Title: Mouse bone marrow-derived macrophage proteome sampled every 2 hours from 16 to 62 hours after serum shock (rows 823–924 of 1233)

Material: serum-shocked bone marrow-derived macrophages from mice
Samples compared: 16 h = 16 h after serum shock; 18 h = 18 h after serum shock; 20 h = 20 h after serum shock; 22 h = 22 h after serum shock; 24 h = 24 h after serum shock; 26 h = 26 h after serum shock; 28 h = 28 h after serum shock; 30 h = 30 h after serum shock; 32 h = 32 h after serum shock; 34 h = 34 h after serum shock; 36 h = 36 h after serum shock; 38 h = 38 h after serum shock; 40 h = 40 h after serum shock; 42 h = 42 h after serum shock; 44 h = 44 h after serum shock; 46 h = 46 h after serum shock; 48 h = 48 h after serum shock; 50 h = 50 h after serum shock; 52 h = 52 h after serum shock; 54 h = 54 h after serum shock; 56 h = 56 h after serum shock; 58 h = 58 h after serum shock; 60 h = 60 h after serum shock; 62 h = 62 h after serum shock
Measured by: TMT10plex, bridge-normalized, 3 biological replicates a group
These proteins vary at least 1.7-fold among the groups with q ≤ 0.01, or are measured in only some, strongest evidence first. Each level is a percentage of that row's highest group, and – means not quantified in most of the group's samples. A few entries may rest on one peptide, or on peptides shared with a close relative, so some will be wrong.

gene,protein id,name,16 h,18 h,20 h,22 h,24 h,26 h,28 h,30 h,32 h,34 h,36 h,38 h,40 h,42 h,44 h,46 h,48 h,50 h,52 h,54 h,56 h,58 h,60 h,62 h
Riok2,Q9CQS5,Serine/threonine-protein kinase RIO2,100,95,97,83,74,62,63,63,64,78,51,56,56,59,51,–,59,48,59,53,62,56,64,51
Lamp2,P17047,Lysosome-associated membrane glycoprotein 2,48,43,41,59,46,50,51,52,49,46,55,57,67,65,67,79,58,67,58,78,56,77,98,100
Cnpy3,Q9DAU1,Protein canopy homolog 3,63,56,55,53,52,59,64,62,64,65,72,62,63,72,70,74,89,73,77,78,84,78,85,100
Ethe1,Q9DCM0,"Persulfide dioxygenase ETHE1, mitochondrial",43,51,49,54,60,56,41,49,37,52,71,75,86,73,81,77,88,91,77,90,69,65,80,100
Etnk1,Q9D4V0,Ethanolamine kinase 1,100,97,98,81,80,69,87,81,91,85,79,72,66,56,73,52,66,60,64,53,70,71,49,59
Flii,Q9JJ28,Protein flightless-1 homolog,91,80,76,100,83,92,81,83,74,68,76,77,71,71,73,72,67,65,53,62,58,64,65,65
Map1lc3b,Q9CQV6,Microtubule-associated protein 1 light chain 3 beta,65,55,57,49,49,47,47,40,47,46,40,47,40,53,47,48,66,40,72,75,78,100,63,73
Tk2,Q9R088,"Thymidine kinase 2, mitochondrial",59,53,62,55,59,67,70,74,75,78,79,70,85,77,86,92,74,87,92,97,100,91,100,93
Osbpl9,A2A8Z1,Oxysterol-binding protein-related protein 9,65,67,70,66,63,72,68,52,61,90,79,76,82,82,83,81,80,81,85,100,87,85,89,89
Fam177a1,Q8BR63,Protein FAM177A1,100,97,98,87,76,73,82,78,78,80,63,69,62,55,60,60,71,53,60,60,78,65,53,55
Dcun1d5,Q9CXV9,DCN1-like protein 5,100,93,100,85,77,87,86,80,83,77,63,77,61,61,58,56,57,54,62,61,52,52,51,54
Plpbp,Q9Z2Y8,Pyridoxal phosphate homeostasis protein,57,61,55,59,62,67,65,65,68,60,68,70,72,75,70,84,72,81,77,80,71,81,100,87
Litaf,Q9JLJ0,Lipopolysaccharide-induced tumor necrosis factor-alpha factor homolog,58,52,61,50,53,64,71,59,71,75,76,62,79,79,81,85,96,84,79,80,96,100,68,82
Gtpbp2,Q3UJK4,GTP-binding protein 2,58,52,65,72,76,89,87,87,85,87,100,82,71,76,74,54,86,69,64,58,58,67,49,59
Nopchap1,Q9CX66,NOP protein chaperone 1,77,100,85,78,65,64,59,53,52,52,51,51,43,48,53,53,45,54,67,46,52,52,54,68
Pald1,P70261,Paladin,81,96,100,96,90,73,75,70,77,75,80,72,63,66,67,62,54,52,63,54,63,58,53,50
Dcaf13,Q6PAC3,DDB1- and CUL4-associated factor 13,100,80,90,86,65,65,69,71,67,69,69,54,60,54,60,62,61,58,52,56,59,63,57,51
Rps19bp1,Q8C6B9,Active regulator of SIRT1,76,100,80,62,75,77,75,66,74,54,73,57,54,59,41,70,57,50,51,60,53,52,55,48
Tprg1l,Q9DBS2,Tumor protein p63-regulated gene 1-like protein,57,65,67,63,62,72,70,65,70,80,75,71,77,75,75,91,74,90,86,90,86,100,78,81
Ncapg,E9PWG6,"Non-SMC condensin I complex, subunit G",90,100,99,90,92,87,94,86,91,80,78,81,92,76,56,75,74,70,65,64,61,65,43,54
Tiam1,Q60610,Rho guanine nucleotide exchange factor TIAM1,100,74,88,88,65,71,56,–,59,65,43,–,45,–,52,61,46,–,54,–,38,–,49,40
Rangap1,P46061,Ran GTPase-activating protein 1,84,86,85,100,88,92,73,74,67,59,71,79,76,68,64,72,57,62,58,64,53,59,66,69
Ssh2,Q5SW75,Protein phosphatase Slingshot homolog 2,100,100,91,84,90,84,67,74,65,66,65,63,60,72,72,69,66,59,58,69,61,51,64,56
Zcchc9,Q8R1J3,Zinc finger CCHC domain-containing protein 9,84,100,75,79,78,68,–,62,–,62,–,–,60,55,60,56,61,–,54,54,56,55,62,54
Stk17b,Q8BG48,Serine/threonine-protein kinase 17B,69,92,100,73,75,67,62,64,67,67,57,61,63,55,50,51,54,62,56,59,55,55,51,64
Coro2a,Q8C0P5,Coronin-2A,100,91,90,85,92,83,88,86,80,81,88,71,77,72,75,64,74,75,66,67,63,69,55,67
Fyn,P39688,Tyrosine-protein kinase Fyn,80,89,73,100,87,89,78,74,72,77,79,77,78,63,76,85,62,72,52,59,54,55,61,54
E9PVD4,E9PVD4,,66,58,57,63,60,55,59,65,68,–,74,65,68,68,76,72,100,85,85,78,77,75,87,86
Nle1,Q8VEJ4,Notchless protein homolog 1,96,91,100,85,83,71,79,80,83,80,65,65,67,62,59,63,63,54,73,69,70,64,57,57
Tex30,Q3TUU5,Testis-expressed protein 30,88,84,100,–,91,73,–,–,91,57,63,–,47,–,–,–,49,–,–,–,–,–,–,–
Stard7,Q8R1R3,"StAR-related lipid transfer protein 7, mitochondrial",100,97,94,86,98,74,72,71,74,60,63,58,64,53,66,61,73,59,72,64,67,57,70,69
Ddx49,Q4FZF3,Probable ATP-dependent RNA helicase DDX49,91,91,100,85,73,80,59,56,64,56,–,50,57,53,57,35,50,49,65,59,67,60,53,69
Tmem106c,Q80VP8,Transmembrane protein 106C,40,41,56,45,51,46,57,53,59,100,77,52,65,48,58,62,72,71,57,68,95,87,71,75
Sec14l1,A8Y5H7,SEC14-like protein 1,96,99,100,87,85,87,85,81,83,85,70,66,69,73,68,63,68,67,67,65,68,67,51,50
Stk11ip,Q3TAA7,Serine/threonine-protein kinase 11-interacting protein,55,57,60,58,64,65,73,78,80,76,87,75,86,92,90,85,95,96,98,96,96,100,91,90
S100a1,P56565,Protein S100-A1,59,68,55,53,55,64,71,69,66,78,65,76,80,80,75,97,88,84,96,94,94,98,97,100
Prorsd1,Q9D820,Prolyl-tRNA synthetase associated domain-containing protein 1,52,52,56,51,55,57,59,56,60,61,55,62,66,72,71,70,69,70,80,78,77,73,100,82
Acadl,P51174,"Long-chain specific acyl-CoA dehydrogenase, mitochondrial",67,60,54,64,63,69,68,65,67,69,75,74,84,94,77,81,85,93,83,85,87,88,96,100
Rnf13,O54965,E3 ubiquitin-protein ligase RNF13,55,49,52,58,47,58,61,58,53,52,70,59,65,63,63,82,63,66,84,86,91,82,96,100
St3gal1,P54751,"CMP-N-acetylneuraminate-beta-galactosamide-alpha-2,3-sialyltransferase 1",78,83,72,64,100,67,52,56,35,51,58,47,71,42,43,45,38,40,42,44,54,47,37,46
Golm1,Q91XA2,Golgi membrane protein 1,99,100,91,96,76,80,72,74,64,65,72,68,78,66,68,64,62,55,67,56,57,59,63,56
Gstm2,P15626,Glutathione S-transferase Mu 2,36,50,84,63,77,57,63,70,59,68,61,60,80,88,72,72,59,74,98,72,100,100,83,70
B2m,P01887,Beta-2-microglobulin,55,48,48,53,56,55,52,59,56,52,53,59,51,58,56,64,56,67,62,75,68,66,100,87
Timm10b,Q9WV96,Mitochondrial import inner membrane translocase subunit Tim10 B,57,94,96,94,72,76,57,70,59,58,38,62,53,63,57,58,36,48,82,89,83,70,100,63
Nmd3,Q99L48,60S ribosomal export protein NMD3,100,88,88,85,84,73,69,66,72,58,62,63,56,61,50,47,58,54,66,65,66,63,53,67
Pla2g4a,P47713,Cytosolic phospholipase A2,100,94,93,92,88,85,80,82,82,72,80,86,74,68,63,64,69,67,65,58,61,65,54,62
Pex10,B1AUE5,Peroxisome biogenesis factor 10,–,100,96,–,88,–,84,–,80,–,82,71,60,–,66,–,–,60,39,–,–,–,–,55
Cip2a,Q8BWY9,Protein CIP2A,79,87,86,72,86,74,80,74,87,73,66,100,82,68,58,64,58,54,54,58,50,55,46,48
Msh6,P54276,DNA mismatch repair protein Msh6,91,100,98,89,92,82,90,87,92,81,84,83,80,81,72,77,75,75,71,69,66,69,59,57
Cyth4,Q80YW0,Cytohesin-4,100,96,88,77,77,70,63,67,62,67,63,60,60,61,74,65,62,65,56,63,69,57,67,59
Iigp1,Q9QZ85,Interferon-inducible GTPase 1,100,68,67,76,62,64,67,75,68,63,63,64,50,39,49,65,52,67,43,50,48,44,37,50
Prmt6,Q6NZB1,Protein arginine N-methyltransferase 6,100,82,98,98,71,83,–,–,–,98,–,–,61,–,73,30,65,–,67,–,57,–,67,54
Clptm1,Q8VBZ3,Putative lipid scramblase CLPTM1,94,100,100,95,87,83,80,77,66,73,78,57,70,64,67,62,67,62,77,70,77,65,71,72
Maf,P54843,Transcription factor Maf,69,73,66,66,45,47,50,58,46,60,53,54,66,84,73,80,78,61,89,100,79,76,83,78
Pus7,Q91VU7,Pseudouridylate synthase 7 homolog,100,91,87,87,82,85,79,87,84,82,81,73,61,61,70,66,75,75,61,59,65,63,53,65
Tns1,E9Q0S6,Tensin-1,51,61,58,63,70,71,67,66,74,75,74,70,73,77,76,75,100,70,74,82,80,71,67,82
Rxra,P28700,Retinoic acid receptor RXR-alpha,53,63,66,57,57,51,63,63,73,64,65,68,68,82,80,87,80,78,95,94,91,97,100,92
Cers6,Q8C172,Ceramide synthase 6,99,100,93,87,–,82,–,77,74,74,–,72,59,60,–,60,64,62,51,60,65,69,64,64
Wdr3,Q8BHB4,WD repeat-containing protein 3,100,83,97,88,78,79,80,82,79,73,72,63,68,65,65,61,66,63,65,62,67,69,48,53
Acaa2,Q8BWT1,"3-ketoacyl-CoA thiolase, mitochondrial",57,61,62,67,65,69,65,67,71,60,76,71,81,88,80,81,82,87,81,89,86,79,100,93
Dnah17,Q69Z23,Dynein axonemal heavy chain 17,45,31,42,–,–,37,–,–,11,100,–,10,28,–,–,–,41,9,–,–,–,34,–,14
R3hdm2,Q80TM6,R3H domain-containing protein 2,88,100,89,87,97,73,66,62,59,72,–,61,59,61,59,53,79,61,62,61,62,59,49,66
Anp32e,P97822,Acidic leucine-rich nuclear phosphoprotein 32 family member E,90,62,64,78,64,100,83,85,85,48,95,79,79,88,77,98,69,65,62,87,50,42,80,66
Pdpr,Q7TSQ8,"Pyruvate dehydrogenase phosphatase regulatory subunit, mitochondrial",65,57,70,68,70,72,76,79,79,84,87,78,89,85,90,86,89,90,98,92,98,100,78,99
Clip2,Q9Z0H8,CAP-Gly domain-containing linker protein 2,90,100,83,85,88,80,67,67,61,66,67,70,58,53,61,60,59,57,56,55,55,52,56,59
Syk,P48025,Tyrosine-protein kinase SYK,66,61,57,67,77,74,64,65,67,72,78,79,79,82,90,92,90,93,78,84,88,85,89,100
Tmem59,Q9QY73,Transmembrane protein 59,82,85,80,81,95,94,88,87,89,89,100,–,81,63,77,74,64,–,73,64,60,42,65,63
Slc40a1,Q9JHI9,Ferroportin,–,–,–,–,–,–,–,44,35,–,–,47,51,56,–,–,46,48,49,100,–,59,52,64
Znfx1,Q8R151,NFX1-type zinc finger-containing protein 1,100,83,83,97,81,79,82,84,76,72,75,66,72,66,67,68,68,66,66,66,67,68,53,60
Acad10,Q8K370,Acyl-CoA dehydrogenase family member 10,51,50,53,56,59,61,63,60,55,75,83,63,73,73,89,86,88,94,79,79,87,100,78,87
Rasal3,Q8C2K5,RAS protein activator like-3,100,89,95,85,88,82,91,91,89,83,83,78,77,77,77,72,76,74,71,69,66,69,56,60
Rragd,Q7TT45,Ras-related GTP-binding protein D,61,56,61,64,60,58,62,57,63,67,72,73,73,80,65,71,84,78,77,73,78,79,75,100
Rp2,Q9EPK2,Protein XRP2,84,66,55,61,71,83,75,70,58,40,73,82,82,84,87,87,73,79,95,99,100,78,87,99
Hadh,Q61425,"Hydroxyacyl-coenzyme A dehydrogenase, mitochondrial",56,64,63,62,57,77,67,69,67,60,77,72,79,82,83,100,71,88,85,89,85,81,95,86
Extl3,Q9WVL6,Exostosin-like 3,99,91,100,95,88,88,79,81,81,79,68,68,65,65,63,57,59,67,68,65,60,65,58,47
Mtrr,Q8C1A3,Methionine synthase reductase,92,93,100,98,97,90,84,85,86,80,85,71,67,–,70,57,54,60,57,–,58,61,68,59
Bri3bp,Q8BXV2,BRI3-binding protein,93,86,95,83,96,75,90,84,76,100,90,67,67,77,84,60,–,54,65,65,70,71,51,47
Clec6a,Q9JKF4,C-type lectin domain family 6 member A,–,33,35,42,41,–,–,36,–,–,–,–,–,49,67,47,–,–,73,100,98,–,85,71
Atraid,Q6PGD0,All-trans retinoic acid-induced differentiation factor,45,51,53,41,41,–,59,58,58,–,–,49,55,74,60,57,65,63,80,100,90,87,82,71
Acad11,Q80XL6,Acyl-CoA dehydrogenase family member 11,80,92,93,79,88,73,88,85,100,90,73,72,66,56,65,73,72,63,59,58,57,56,52,58
Cyth1,Q9QX11,Cytohesin-1,78,83,73,74,53,73,69,64,65,64,59,72,66,67,66,70,80,82,88,82,93,89,99,100
Dock4,P59764,Dedicator of cytokinesis protein 4,82,85,100,81,80,74,72,71,85,73,70,65,63,60,64,50,66,62,63,54,57,66,39,47
Tmem38b,Q9DAV9,Trimeric intracellular cation channel type B,100,71,84,71,84,59,64,59,75,81,50,48,52,63,59,39,49,46,55,47,53,77,32,39
Cerk,Q8K4Q7,Ceramide kinase,44,46,48,47,52,52,64,59,61,69,76,54,71,74,84,67,95,75,99,76,100,91,82,73
Kyat1,Q8BTY1,Kynurenine--oxoglutarate transaminase 1,52,47,41,45,44,–,–,53,–,–,–,–,66,80,92,63,86,–,86,82,100,–,78,74
Pgpep1,Q9ESW8,Pyroglutamyl-peptidase 1,63,70,70,51,66,65,64,85,74,82,59,85,62,98,78,86,71,99,100,90,94,100,97,96
Nudt19,P11930,Acyl-coenzyme A diphosphatase NUDT19,92,100,81,74,78,86,73,79,71,65,61,60,54,63,68,57,64,56,54,62,58,56,50,47
Acox1,Q9R0H0,Peroxisomal acyl-coenzyme A oxidase 1,90,84,91,79,86,84,100,87,96,71,70,67,70,62,64,57,66,65,66,60,80,70,72,74
Antkmt,Q501J2,Adenine nucleotide translocase lysine N-methyltransferase,84,74,100,100,94,85,91,92,97,89,79,86,67,66,73,78,66,74,54,61,75,77,52,79
Decr2,Q9WV68,"Peroxisomal 2,4-dienoyl-CoA reductase [(3E)-enoyl-CoA-producing]",79,100,90,84,89,78,87,83,87,84,75,70,59,54,59,64,50,69,64,54,62,54,52,63
Galm,Q8K157,Galactose mutarotase,60,57,65,64,68,62,70,69,74,75,72,77,76,93,72,100,80,83,88,84,85,94,84,93
Prkn,Q9WVS6,E3 ubiquitin-protein ligase parkin,57,43,51,51,–,–,54,63,–,64,–,68,–,85,100,89,–,75,76,82,72,76,89,100
Rragc,Q99K70,Ras-related GTP-binding protein C,58,50,51,53,49,65,57,58,67,64,61,59,60,72,64,64,66,76,69,60,69,75,78,100
D8Ertd738e,Q8R1F0,Leydig cell tumor 10 kDa protein homolog,52,67,52,48,57,52,59,56,58,52,56,54,54,68,71,64,71,70,60,82,60,100,88,77
Tma16,Q9CR02,Translation machinery-associated protein 16,92,100,87,80,85,75,89,80,80,91,77,67,76,72,75,67,74,71,67,65,71,76,55,51
Ncaph2,Q8BSP2,Condensin-2 complex subunit H2,73,88,89,83,78,83,86,92,100,87,82,87,81,79,62,69,66,64,63,65,60,60,65,54
Spg21,Q9CQC8,Maspardin,61,58,65,63,68,70,73,71,71,79,80,80,91,92,90,85,90,90,92,82,89,100,99,92
Cdca7l,Q922M5,Cell division cycle-associated 7-like protein,86,94,100,–,87,63,–,–,62,52,43,–,36,–,–,–,61,–,–,–,–,–,–,–
Tent5a,D3Z5S8,Terminal nucleotidyltransferase 5A,72,54,60,57,52,56,67,72,63,54,67,71,72,77,82,78,83,89,84,90,77,76,87,100
Nsl1,Q8K305,Kinetochore-associated protein NSL1 homolog,79,100,98,91,97,91,92,94,93,98,75,96,79,72,62,69,68,59,51,75,57,70,59,54
Noc2l,J3QK52,NOC2 like nucleolar associated transcriptional repressor,86,100,98,94,91,72,64,53,68,74,58,59,62,70,54,71,51,60,66,61,64,69,56,60
Nucks1,Q80XU3,Nuclear ubiquitous casein and cyclin-dependent kinase substrate 1,53,72,51,58,62,54,62,72,65,66,71,68,70,75,81,100,93,85,69,75,73,67,97,98